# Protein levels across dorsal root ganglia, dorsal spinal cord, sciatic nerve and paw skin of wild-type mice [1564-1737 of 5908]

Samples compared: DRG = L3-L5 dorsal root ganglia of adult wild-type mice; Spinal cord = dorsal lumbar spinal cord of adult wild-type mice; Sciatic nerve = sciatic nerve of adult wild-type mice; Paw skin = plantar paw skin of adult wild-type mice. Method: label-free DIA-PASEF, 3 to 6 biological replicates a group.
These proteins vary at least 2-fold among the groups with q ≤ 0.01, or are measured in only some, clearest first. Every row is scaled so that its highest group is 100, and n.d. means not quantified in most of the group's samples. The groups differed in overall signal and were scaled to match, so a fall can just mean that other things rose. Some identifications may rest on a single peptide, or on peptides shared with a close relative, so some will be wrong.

Vesicle-associated membrane protein-associated protein B (Vapb) [Q9QY76]: DRG = 95, Spinal cord = 100, Sciatic nerve = 59, Paw skin = 19; Proliferating cell nuclear antigen (Pcna) [P17918]: DRG = 23, Spinal cord = 16, Sciatic nerve = 18, Paw skin = 100; Rootletin (Crocc) [Q8CJ40]: DRG = 100, Spinal cord = 47, Sciatic nerve = 19, Paw skin = n.d.; Calcium load-activated calcium channel (Tmco1) [Q921L3]: DRG = 100, Spinal cord = 54, Sciatic nerve = 18, Paw skin = 42; Golgi reassembly-stacking protein 2 (Gorasp2) [Q99JX3]: DRG = 100, Spinal cord = 23, Sciatic nerve = 34, Paw skin = 86; Calca: DRG = 72, Spinal cord = 16, Sciatic nerve = 100, Paw skin = n.d.; E3 ubiquitin-protein ligase TRIM47 (Trim47) [Q8C0E3]: DRG = 12, Spinal cord = n.d., Sciatic nerve = 48, Paw skin = 100; Ribosomal RNA processing protein 1 homolog A (Rrp1) [P56183]: DRG = 22, Spinal cord = 10, Sciatic nerve = n.d., Paw skin = 100; Iron-sulfur cluster assembly enzyme ISCU (Iscu) [Q9D7P6]: DRG = 49, Spinal cord = 100, Sciatic nerve = 79, Paw skin = 18; Serine/threonine-protein phosphatase 2B catalytic subunit beta isoform (Ppp3cb) [P48453]: DRG = 22, Spinal cord = 100, Sciatic nerve = 61, Paw skin = 26; Caskin-1 (Caskin1) [Q6P9K8]: DRG = 35, Spinal cord = 100, Sciatic nerve = 20, Paw skin = n.d.; Armadillo repeat-containing protein 10 (Armc10) [Q9D0L7]: DRG = 100, Spinal cord = 69, Sciatic nerve = 27, Paw skin = 23; Major facilitator superfamily domain-containing protein 6 (Mfsd6) [Q8CBH5]: DRG = 18, Spinal cord = 100, Sciatic nerve = n.d., Paw skin = 20; Maturin (Mturn) [Q8CGA4]: DRG = 55, Spinal cord = 18, Sciatic nerve = 100, Paw skin = n.d.; IgG receptor FcRn large subunit p51 (Fcgrt) [Q61559]: DRG = 60, Spinal cord = 20, Sciatic nerve = 93, Paw skin = 100; Small ribosomal subunit protein eS24 (Rps24) [P62849]: DRG = 60, Spinal cord = 35, Sciatic nerve = 14, Paw skin = 100; Polycystin-2 (Pkd2) [O35245]: DRG = 45, Spinal cord = 17, Sciatic nerve = 100, Paw skin = 27; Ubiquitin carboxyl-terminal hydrolase 30 (Usp30) [Q3UN04]: DRG = 90, Spinal cord = 100, Sciatic nerve = 11, Paw skin = n.d.; Phosphoethanolamine/phosphocholine phosphatase (Phospho1) [Q8R2H9]: DRG = 64, Spinal cord = 55, Sciatic nerve = 100, Paw skin = 17; HEAT repeat-containing protein 5B (Heatr5b) [Q8C547]: DRG = 100, Spinal cord = 65, Sciatic nerve = 20, Paw skin = 52; Heme oxygenase 2 (Hmox2) [O70252]: DRG = 100, Spinal cord = 90, Sciatic nerve = 25, Paw skin = 68.
Serine/threonine-protein kinase Nek7 (Nek7) [Q9ES74]: DRG = 60, Spinal cord = 33, Sciatic nerve = 100, Paw skin = 21; Sorbin and SH3 domain-containing protein 1 (Sorbs1) [Q62417]: DRG = 62, Spinal cord = 25, Sciatic nerve = 100, Paw skin = 25; Catechol O-methyltransferase (Comt) [O88587]: DRG = 67, Spinal cord = 23, Sciatic nerve = 100, Paw skin = 64; Transmembrane 9 superfamily member 3 (Tm9sf3) [Q9ET30]: DRG = 100, Spinal cord = 20, Sciatic nerve = 21, Paw skin = 32; Forkhead box protein K1 (Foxk1) [P42128]: DRG = 28, Spinal cord = 8, Sciatic nerve = 74, Paw skin = 100; Malectin (Mlec) [Q6ZQI3]: DRG = 100, Spinal cord = 39, Sciatic nerve = 61, Paw skin = 21; Sprouty-related, EVH1 domain-containing protein 1 (Spred1) [Q924S8]: DRG = 18, Spinal cord = 100, Sciatic nerve = 48, Paw skin = n.d.; THO complex subunit 6 homolog (Thoc6) [Q5U4D9]: DRG = 100, Spinal cord = 21, Sciatic nerve = 30, Paw skin = 82; High mobility group protein B3 (Hmgb3) [O54879]: DRG = 67, Spinal cord = 16, Sciatic nerve = 30, Paw skin = 100; Dipeptidyl peptidase 3 (Dpp3) [Q99KK7]: DRG = 24, Spinal cord = 28, Sciatic nerve = 41, Paw skin = 100; TBC1 domain family member 24 (Tbc1d24) [Q3UUG6]: DRG = 23, Spinal cord = 100, Sciatic nerve = 27, Paw skin = n.d.; Mechanosensitive cation channel TMEM63B (Tmem63b) [Q3TWI9]: DRG = 100, Spinal cord = 42, Sciatic nerve = 20, Paw skin = 22; Testin (Tes) [P47226]: DRG = n.d., Spinal cord = n.d., Sciatic nerve = 10, Paw skin = 100; Syntaxin-18 (Stx18) [Q8VDS8]: DRG = 33, Spinal cord = 100, Sciatic nerve = 18, Paw skin = 33; Spectrin beta chain, non-erythrocytic 1 (Sptbn1) [Q62261]: DRG = 44, Spinal cord = 67, Sciatic nerve = 100, Paw skin = 20; Arachidonate 5-lipoxygenase-activating protein (Alox5ap) [P30355]: DRG = 20, Spinal cord = 17, Sciatic nerve = 54, Paw skin = 100; Mitochondrial 10-formyltetrahydrofolate dehydrogenase (Aldh1l2) [Q8K009]: DRG = 19, Spinal cord = 100, Sciatic nerve = 18, Paw skin = 79; Osmosensitive cation channel TMEM63C (Tmem63c) [Q8CBX0]: DRG = 100, Spinal cord = 32, Sciatic nerve = 18, Paw skin = n.d.; Protein transport protein Sec61 subunit alpha isoform 1 (Sec61a1) [P61620]: DRG = 39, Spinal cord = 13, Sciatic nerve = 19, Paw skin = 100; F-BAR and double SH3 domains protein 2 (Fchsd2) [Q3USJ8]: DRG = 27, Spinal cord = 100, Sciatic nerve = 21, Paw skin = n.d.; LIM domain-containing protein 1 (Limd1) [Q9QXD8]: DRG = 43, Spinal cord = 17, Sciatic nerve = 100, Paw skin = 68.
Peptidyl-prolyl cis-trans isomerase NIMA-interacting 4 (Pin4) [Q9CWW6]: DRG = 18, Spinal cord = 27, Sciatic nerve = 29, Paw skin = 100; Microfibrillar-associated protein 2 (Mfap2) [P55002]: DRG = 56, Spinal cord = 9, Sciatic nerve = 100, Paw skin = 54; Calcium/calmodulin-dependent protein kinase type II subunit delta (Camk2d) [Q6PHZ2]: DRG = 82, Spinal cord = 100, Sciatic nerve = 46, Paw skin = 20; CKLF-like MARVEL transmembrane domain-containing protein 6 (Cmtm6) [Q9CZ69]: DRG = 50, Spinal cord = 14, Sciatic nerve = 100, Paw skin = n.d.; Eukaryotic translation initiation factor 3 subunit B (Eif3b) [Q8JZQ9]: DRG = 76, Spinal cord = 26, Sciatic nerve = 28, Paw skin = 100; Septin-7 (Septin7) [O55131]: DRG = 42, Spinal cord = 100, Sciatic nerve = 64, Paw skin = 20; ATP-dependent RNA helicase DDX19A (Ddx19a) [Q61655]: DRG = 36, Spinal cord = 27, Sciatic nerve = 100, Paw skin = 44; Solute carrier family 25 member 33 (Slc25a33/Slc25a36) [Q3TZX3]: DRG = 48, Spinal cord = 100, Sciatic nerve = n.d., Paw skin = 12; Ribosome maturation protein SBDS (Sbds) [P70122]: DRG = 36, Spinal cord = 26, Sciatic nerve = 100, Paw skin = 55; Bifunctional epoxide hydrolase 2 (Ephx2) [P34914]: DRG = 62, Spinal cord = 42, Sciatic nerve = 100, Paw skin = 21; Kinesin-like protein KIF2A (Kif2a) [P28740]: DRG = 42, Spinal cord = 100, Sciatic nerve = 54, Paw skin = 23; Major urinary protein 2 (Mup2) [P11589]: DRG = 31, Spinal cord = 4, Sciatic nerve = 26, Paw skin = 100; Caytaxin (Atcay) [Q8BHE3]: DRG = 15, Spinal cord = 100, Sciatic nerve = n.d., Paw skin = n.d.; Disco-interacting protein 2 homolog A (Dip2a) [Q8BWT5]: DRG = 44, Spinal cord = 100, Sciatic nerve = 31, Paw skin = 25; LEM domain-containing protein 2 (Lemd2) [Q6DVA0]: DRG = 45, Spinal cord = 19, Sciatic nerve = 63, Paw skin = 100; Large ribosomal subunit protein uL1 (Rpl10a) [P53026]: DRG = 100, Spinal cord = 22, Sciatic nerve = 25, Paw skin = 74; Chromodomain-helicase-DNA-binding protein 2 (Chd2) [E9PZM4]: DRG = 100, Spinal cord = 12, Sciatic nerve = n.d., Paw skin = 24; Basigin (Bsg) [P18572]: DRG = 48, Spinal cord = 42, Sciatic nerve = 100, Paw skin = 21; Antigen peptide transporter 2 (Tap2) [P36371]: DRG = 100, Spinal cord = 15, Sciatic nerve = 51, Paw skin = 31; Cellular retinoic acid-binding protein 2 (Crabp2) [P22935]: DRG = 11, Spinal cord = n.d., Sciatic nerve = 16, Paw skin = 100; 26S proteasome regulatory subunit 6A (Psmc3) [O88685]: DRG = 64, Spinal cord = 27, Sciatic nerve = 28, Paw skin = 100.
Leucine-rich repeat transmembrane protein FLRT3 (Flrt3) [Q8BGT1]: DRG = 20, Spinal cord = 100, Sciatic nerve = 15, Paw skin = n.d.; Glucocorticoid receptor (Nr3c1) [P06537]: DRG = 39, Spinal cord = 19, Sciatic nerve = 83, Paw skin = 100; Volume-regulated anion channel subunit LRRC8A (Lrrc8a) [Q80WG5]: DRG = 25, Spinal cord = 100, Sciatic nerve = 30, Paw skin = 50; Protein phosphatase 1 regulatory subunit 12B (Ppp1r12b) [Q8BG95]: DRG = 32, Spinal cord = 16, Sciatic nerve = 100, Paw skin = 37; Large ribosomal subunit protein eL6 (Rpl6) [P47911]: DRG = 85, Spinal cord = 24, Sciatic nerve = 22, Paw skin = 100; Beta-mannosidase (Manba) [Q8K2I4]: DRG = 100, Spinal cord = 21, Sciatic nerve = 26, Paw skin = 69; Nuclear factor 1 X-type (Nfix) [P70257]: DRG = 12, Spinal cord = 15, Sciatic nerve = 26, Paw skin = 100; Exosome complex component CSL4 (Exosc1) [Q9DAA6]: DRG = 100, Spinal cord = 16, Sciatic nerve = 27, Paw skin = 71; Uridine-cytidine kinase-like 1 (Uckl1) [Q91YL3]: DRG = 65, Spinal cord = 43, Sciatic nerve = 100, Paw skin = 21; Treacle protein (Tcof1) [O08784]: DRG = 25, Spinal cord = 26, Sciatic nerve = 68, Paw skin = 100; Protein arginine N-methyltransferase 7 (Prmt7) [Q922X9]: DRG = 15, Spinal cord = 19, Sciatic nerve = 23, Paw skin = 100; Dystrobrevin alpha (Dtna) [Q9D2N4]: DRG = 39, Spinal cord = 37, Sciatic nerve = 100, Paw skin = 16; Mitochondrial pyruvate carrier 2 (Mpc2) [Q9D023]: DRG = 41, Spinal cord = 100, Sciatic nerve = 33, Paw skin = 16; 1-phosphatidylinositol 4,5-bisphosphate phosphodiesterase beta-3 (Plcb3) [P51432]: DRG = 100, Spinal cord = 27, Sciatic nerve = 94, Paw skin = 44; Receptor expression-enhancing protein 2 (Reep2) [Q8VCD6]: DRG = 100, Spinal cord = 82, Sciatic nerve = 21, Paw skin = n.d.; Small ribosomal subunit protein uS11 (Rps14) [P62264]: DRG = 75, Spinal cord = 27, Sciatic nerve = 15, Paw skin = 100; Integrin alpha-1 (Itga1) [Q3V3R4]: DRG = 52, Spinal cord = 38, Sciatic nerve = 100, Paw skin = 17; DENN domain-containing protein 4B (Dennd4b) [Q3U1Y4]: DRG = 100, Spinal cord = 19, Sciatic nerve = n.d., Paw skin = n.d.; Sigma non-opioid intracellular receptor 1 (Sigmar1) [O55242]: DRG = 100, Spinal cord = 36, Sciatic nerve = 37, Paw skin = 14; Rab GTPase-binding effector protein 2 (Rabep2) [Q91WG2]: DRG = 29, Spinal cord = 21, Sciatic nerve = 48, Paw skin = 100; SH3 and PX domain-containing protein 2B (Sh3pxd2b) [A2AAY5]: DRG = 100, Spinal cord = 23, Sciatic nerve = 66, Paw skin = 71.
Glomulin (Glmn) [Q8BZM1]: DRG = 19, Spinal cord = 100, Sciatic nerve = 26, Paw skin = 20; Arylamine N-acetyltransferase 2 (Nat2) [P50295]: DRG = 26, Spinal cord = 18, Sciatic nerve = 95, Paw skin = 100; CAP-Gly domain-containing linker protein 1 (Clip1) [Q922J3]: DRG = 26, Spinal cord = 100, Sciatic nerve = 33, Paw skin = 94; NADH-ubiquinone oxidoreductase chain 5 (Mtnd5) [P03921]: DRG = 53, Spinal cord = 100, Sciatic nerve = 14, Paw skin = 16; N-alpha-acetyltransferase 25, NatB auxiliary subunit (Naa25) [Q8BWZ3]: DRG = 100, Spinal cord = 26, Sciatic nerve = 33, Paw skin = 89; Myosin light polypeptide 6 (Myl6/Myl6b) [Q60605]: DRG = 40, Spinal cord = 24, Sciatic nerve = 100, Paw skin = 79; Adenosine 5'-monophosphoramidase HINT2 (Hint2) [Q9D0S9]: DRG = 65, Spinal cord = 100, Sciatic nerve = 55, Paw skin = 19; Transformation/transcription domain-associated protein (Trrap) [Q80YV3]: DRG = 49, Spinal cord = 17, Sciatic nerve = n.d., Paw skin = 100; Nucleolar transcription factor 1 (Ubtf) [P25976]: DRG = 22, Spinal cord = 30, Sciatic nerve = 55, Paw skin = 100; Lactadherin (Mfge8) [P21956]: DRG = 14, Spinal cord = 15, Sciatic nerve = 28, Paw skin = 100; Ribonucleoprotein PTB-binding 1 (Raver1) [Q9CW46]: DRG = 43, Spinal cord = 17, Sciatic nerve = 53, Paw skin = 100; Guanine nucleotide-exchange factor SEC12 (Preb) [Q9WUQ2]: DRG = 100, Spinal cord = 49, Sciatic nerve = 22, Paw skin = 42; SH3 domain-containing protein 21 (Sh3d21) [Q7TSG5]: DRG = 8, Spinal cord = 100, Sciatic nerve = n.d., Paw skin = 90; Fragile X messenger ribonucleoprotein 1 (Fmr1) [P35922]: DRG = 100, Spinal cord = 30, Sciatic nerve = 24, Paw skin = 59; Deoxyhypusine hydroxylase (Dohh) [Q99LN9]: DRG = 14, Spinal cord = n.d., Sciatic nerve = 14, Paw skin = 100; BOS complex subunit NOMO1 (Nomo1) [Q6GQT9]: DRG = 100, Spinal cord = 32, Sciatic nerve = 23, Paw skin = 35; Heat shock protein beta-8 (Hspb8) [Q9JK92]: DRG = 62, Spinal cord = 23, Sciatic nerve = 100, Paw skin = 21; Inter-alpha-trypsin inhibitor heavy chain H5 (Itih5) [Q8BJD1]: DRG = 100, Spinal cord = 35, Sciatic nerve = 77, Paw skin = 22; Protein FRG1 (Frg1) [P97376]: DRG = 100, Spinal cord = 65, Sciatic nerve = 24, Paw skin = 48; GTPase-activating protein and VPS9 domain-containing protein 1 (Gapvd1) [Q6PAR5]: DRG = 26, Spinal cord = 39, Sciatic nerve = 36, Paw skin = 100; Protein OS-9 (Os9) [Q8K2C7]: DRG = 100, Spinal cord = 26, Sciatic nerve = 20, Paw skin = 96.
BRO1 domain-containing protein BROX (Brox) [Q8K2Q7]: DRG = 49, Spinal cord = 34, Sciatic nerve = 100, Paw skin = 23; Chitinase domain-containing protein 1 (Chid1) [Q922Q9]: DRG = 100, Spinal cord = 37, Sciatic nerve = 19, Paw skin = 18; Islet cell autoantigen 1 (Ica1) [P97411]: DRG = 28, Spinal cord = 100, Sciatic nerve = 20, Paw skin = n.d.; NADH dehydrogenase [ubiquinone] 1 alpha subcomplex subunit 10, mitochondrial (Ndufa10) [Q99LC3]: DRG = 31, Spinal cord = 100, Sciatic nerve = 19, Paw skin = 18; Uroporphyrinogen-III synthase (Uros) [P51163]: DRG = 54, Spinal cord = 75, Sciatic nerve = 100, Paw skin = 14; DNA topoisomerase 2-beta (Top2b) [Q64511]: DRG = 34, Spinal cord = 26, Sciatic nerve = 36, Paw skin = 100; E3 ubiquitin-protein ligase RNF114 (Rnf114) [Q9ET26]: DRG = 19, Spinal cord = 34, Sciatic nerve = 28, Paw skin = 100; RIMS-binding protein 2 (Rimbp2) [Q80U40]: DRG = 13, Spinal cord = 100, Sciatic nerve = 14, Paw skin = n.d.; Transport and Golgi organization protein 1 homolog (Mia3) [Q8BI84]: DRG = 74, Spinal cord = 26, Sciatic nerve = 100, Paw skin = 42; Protein HEXIM1 (Hexim1) [Q8R409]: DRG = 72, Spinal cord = 21, Sciatic nerve = 41, Paw skin = 100; Large ribosomal subunit protein eL20 (Rpl18a) [P62717]: DRG = 81, Spinal cord = 25, Sciatic nerve = 38, Paw skin = 100; Thrombospondin-4 (Thbs4) [Q9Z1T2]: DRG = 14, Spinal cord = n.d., Sciatic nerve = 94, Paw skin = 100; Copper-transporting ATPase 1 (Atp7a) [Q64430]: DRG = 54, Spinal cord = 19, Sciatic nerve = 61, Paw skin = 100; Golgin subfamily A member 7B (GOLGA7B) [Q9D428]: DRG = 19, Spinal cord = 100, Sciatic nerve = 42, Paw skin = n.d.; Fibrinogen beta chain (Fgb) [Q8K0E8]: DRG = 45, Spinal cord = 11, Sciatic nerve = 100, Paw skin = 52; Ubiquinol-cytochrome c reductase complex assembly factor 2 (Uqcc2) [Q9CQY6]: DRG = 75, Spinal cord = 100, Sciatic nerve = 41, Paw skin = 20; Nipped-B-like protein (Nipbl) [Q6KCD5]: DRG = 41, Spinal cord = 17, Sciatic nerve = 85, Paw skin = 100; F-BAR domain only protein 2 (Fcho2) [Q3UQN2]: DRG = 43, Spinal cord = 42, Sciatic nerve = 100, Paw skin = 22; Calpain-1 catalytic subunit (Capn1) [O35350]: DRG = 56, Spinal cord = 25, Sciatic nerve = 86, Paw skin = 100; Amine oxidase [flavin-containing] A (Maoa) [Q64133]: DRG = 42, Spinal cord = 100, Sciatic nerve = 38, Paw skin = 25; Peptidyl-prolyl cis-trans isomerase D (Ppid) [Q9CR16]: DRG = 46, Spinal cord = 100, Sciatic nerve = 51, Paw skin = 26.
Interleukin-18 (Il18) [P70380]: DRG = n.d., Spinal cord = 7, Sciatic nerve = n.d., Paw skin = 100; Pescadillo homolog (Pes1) [Q9EQ61]: DRG = 58, Spinal cord = 26, Sciatic nerve = 14, Paw skin = 100; Nicotinate phosphoribosyltransferase (Naprt) [Q8CC86]: DRG = 36, Spinal cord = 100, Sciatic nerve = 60, Paw skin = 19; Protein mago nashi homolog (Magoh/Magohb) [P61327]: DRG = n.d., Spinal cord = 100, Sciatic nerve = 19, Paw skin = n.d.; Pumilio homolog 3 (Pum3) [Q8BKS9]: DRG = 84, Spinal cord = 16, Sciatic nerve = 50, Paw skin = 100; Apoptosis-stimulating of p53 protein 1 (Ppp1r13b) [Q62415]: DRG = 21, Spinal cord = 100, Sciatic nerve = 27, Paw skin = n.d.; NPC intracellular cholesterol transporter 1 (Npc1) [O35604]: DRG = 43, Spinal cord = 30, Sciatic nerve = 19, Paw skin = 100; cAMP-dependent protein kinase type I-beta regulatory subunit (Prkar1b) [P12849]: DRG = 100, Spinal cord = 90, Sciatic nerve = 18, Paw skin = n.d.; Rho guanine nucleotide exchange factor 2 (Arhgef2) [Q60875]: DRG = 25, Spinal cord = 55, Sciatic nerve = 43, Paw skin = 100; Protein lin-7 homolog B (Lin7b) [O88951]: DRG = 15, Spinal cord = 72, Sciatic nerve = 100, Paw skin = n.d.; STE20-like serine/threonine-protein kinase (Slk) [O54988]: DRG = 30, Spinal cord = 100, Sciatic nerve = 64, Paw skin = 24; Voltage-gated monoatomic cation channel TMEM109 (Tmem109) [Q3UBX0]: DRG = 99, Spinal cord = 48, Sciatic nerve = 14, Paw skin = 100; Ribosomal RNA processing protein 1 homolog B (Rrp1b) [Q91YK2]: DRG = 12, Spinal cord = n.d., Sciatic nerve = n.d., Paw skin = 100; Phospholipid transfer protein C2CD2L (C2cd2l) [Q80X80]: DRG = 93, Spinal cord = 100, Sciatic nerve = 37, Paw skin = 22; DNA repair protein XRCC1 (Xrcc1) [Q60596]: DRG = 70, Spinal cord = 15, Sciatic nerve = 53, Paw skin = 100; Striatin-interacting protein 1 (Strip1) [Q8C079]: DRG = 34, Spinal cord = 24, Sciatic nerve = 100, Paw skin = 66; NADPH-dependent 3-demethoxyubiquinone 3-hydroxylase, mitochondrial (Coq7) [P97478]: DRG = 37, Spinal cord = 100, Sciatic nerve = 34, Paw skin = 8; Acylglycerol kinase, mitochondrial (Agk) [Q9ESW4]: DRG = 38, Spinal cord = 100, Sciatic nerve = 30, Paw skin = 29; Glycerol-3-phosphate dehydrogenase [NAD(+)], cytoplasmic (Gpd1) [P13707]: DRG = 31, Spinal cord = 100, Sciatic nerve = 83, Paw skin = 16; Neuroendocrine convertase 1 (Pcsk1) [P63239]: DRG = 11, Spinal cord = 100, Sciatic nerve = n.d., Paw skin = n.d.; Scavenger receptor class A member 5 (Scara5) [Q8K299]: DRG = 14, Spinal cord = n.d., Sciatic nerve = 100, Paw skin = 55.
Coronin-2A (Coro2a) [Q8C0P5]: DRG = 100, Spinal cord = 74, Sciatic nerve = 54, Paw skin = 21; Ribosyldihydronicotinamide dehydrogenase [quinone] (Nqo2) [Q9JI75]: DRG = 100, Spinal cord = 85, Sciatic nerve = 80, Paw skin = 21; Kinesin-like protein KIF3A (Kif3a) [P28741]: DRG = 76, Spinal cord = 50, Sciatic nerve = 100, Paw skin = 22; Caprin-1 (Caprin1) [Q60865]: DRG = 100, Spinal cord = 23, Sciatic nerve = 47, Paw skin = 32; Methanethiol oxidase (Selenbp1) [P17563]: DRG = 25, Spinal cord = 27, Sciatic nerve = 100, Paw skin = 47; Leucine-rich repeat flightless-interacting protein 1 (Lrrfip1) [Q3UZ39]: DRG = 15, Spinal cord = 31, Sciatic nerve = 63, Paw skin = 100; Hepatoma-derived growth factor (Hdgf) [P51859]: DRG = 96, Spinal cord = 26, Sciatic nerve = 81, Paw skin = 100; Thymidylate synthase (Tyms) [P07607]: DRG = n.d., Spinal cord = 5, Sciatic nerve = n.d., Paw skin = 100; NAD-dependent malic enzyme, mitochondrial (Me2) [Q99KE1]: DRG = 95, Spinal cord = 100, Sciatic nerve = 47, Paw skin = 24; Complex I assembly factor ACAD9, mitochondrial (Acad9) [Q8JZN5]: DRG = 25, Spinal cord = 45, Sciatic nerve = 21, Paw skin = 100; Mitochondrial import inner membrane translocase subunit Tim13 (Timm13) [P62075]: DRG = 90, Spinal cord = 100, Sciatic nerve = 14, Paw skin = 33; Small ribosomal subunit protein eS6 (Rps6) [P62754]: DRG = 68, Spinal cord = 20, Sciatic nerve = 22, Paw skin = 100; Alpha-N-acetylgalactosaminide alpha-2,6-sialyltransferase 1 (St6galnac1) [Q9QZ39]: DRG = 4, Spinal cord = n.d., Sciatic nerve = 100, Paw skin = 4; Chloride intracellular channel protein 4 (Clic4) [Q9QYB1]: DRG = 39, Spinal cord = 100, Sciatic nerve = 75, Paw skin = 21; Nurim (Nrm) [Q8VC65]: DRG = 44, Spinal cord = 13, Sciatic nerve = 25, Paw skin = 100; Nuclear receptor-binding protein 2 (Nrbp2) [Q91V36]: DRG = 100, Spinal cord = 44, Sciatic nerve = 75, Paw skin = 20; Glutathione S-transferase A4 (Gsta4) [P24472]: DRG = 35, Spinal cord = 100, Sciatic nerve = 72, Paw skin = 20; 5'-nucleotidase domain-containing protein 3 (Nt5dc3) [Q3UHB1]: DRG = 60, Spinal cord = 100, Sciatic nerve = 23, Paw skin = n.d.; RAF proto-oncogene serine/threonine-protein kinase (Raf1) [Q99N57]: DRG = 33, Spinal cord = 17, Sciatic nerve = 100, Paw skin = 75; Pterin-4-alpha-carbinolamine dehydratase 2 (Pcbd2) [Q9CZL5]: DRG = 57, Spinal cord = 88, Sciatic nerve = 100, Paw skin = 15; TBC1 domain family member 5 (Tbc1d5) [Q80XQ2]: DRG = 32, Spinal cord = 59, Sciatic nerve = 100, Paw skin = 19.
Laminin subunit gamma-3 (Lamc3) [Q9R0B6]: DRG = 100, Spinal cord = 14, Sciatic nerve = 21, Paw skin = 42; Large ribosomal subunit protein eL30 (Rpl30) [P62889]: DRG = 100, Spinal cord = 27, Sciatic nerve = 20, Paw skin = 100; Pleckstrin homology domain-containing family A member 7 (Plekha7) [Q3UIL6]: DRG = 43, Spinal cord = 18, Sciatic nerve = 100, Paw skin = 25; Glutathione S-transferase Mu 5 (Gstm5) [P48774]: DRG = 31, Spinal cord = 100, Sciatic nerve = 36, Paw skin = 23; CAP-Gly domain-containing linker protein 4 (Clip4) [Q8CI96]: DRG = 100, Spinal cord = 16, Sciatic nerve = n.d., Paw skin = 53; Peroxisomal acyl-coenzyme A oxidase 3 (Acox3) [Q9EPL9]: DRG = 67, Spinal cord = 38, Sciatic nerve = 26, Paw skin = 100.